# Liver metabolites of sedentary and endurance-trained female and male F344 rats

Six-month-old Fischer 344 rats of both sexes either ran on a treadmill five days a week for eight weeks or served as sedentary controls. Training was progressive, reaching 50-minute sessions at roughly 70% of maximal oxygen uptake. Controls stood on a stationary treadmill for 15 minutes on the same schedule. Liver was powdered and analysed by untargeted reversed-phase liquid chromatography–mass spectrometry in positive ion mode.

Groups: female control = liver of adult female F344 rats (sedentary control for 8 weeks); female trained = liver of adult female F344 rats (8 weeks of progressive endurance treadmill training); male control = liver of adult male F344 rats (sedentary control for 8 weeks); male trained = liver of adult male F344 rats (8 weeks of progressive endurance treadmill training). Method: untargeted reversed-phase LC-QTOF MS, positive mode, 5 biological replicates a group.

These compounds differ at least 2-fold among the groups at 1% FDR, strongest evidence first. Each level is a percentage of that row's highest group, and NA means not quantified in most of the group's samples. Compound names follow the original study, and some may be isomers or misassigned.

Compound	female control	female trained	male control	male trained
Suberic acid	11	14	77	100
Cortisol	100	63	15	15
CAR 6:0	71	100	12	18
CAR 9:0	85	100	27	30
Phe-Trp	88	100	45	26
CAR 4:0;OH	100	74	30	25
2-Aminocaprylic acid	37	23	100	65
PC 36:3	86	100	41	61
CAR 8:1	100	96	38	45
Phenylalanine	100	48	39	41
CAR 4:0	66	100	24	28
CAR 3:0	100	51	29	34
CAR 5:0	80	100	43	44
PC 34:2	91	100	44	59
CAR 8:0	94	100	48	44
SM 35:1;O2	68	95	48	100

The clearest pattern follows sex rather than training: short- and medium-chain acylcarnitines (C3 to C9) are higher in female than male livers in both sedentary and trained animals. Suberic acid, a dicarboxylic fatty acid, shows the opposite pattern and is highest in male livers. Differences between trained and sedentary animals of the same sex are mostly smaller than those between the sexes, though sphingomyelin SM 35:1;O2 is higher in trained animals of both sexes.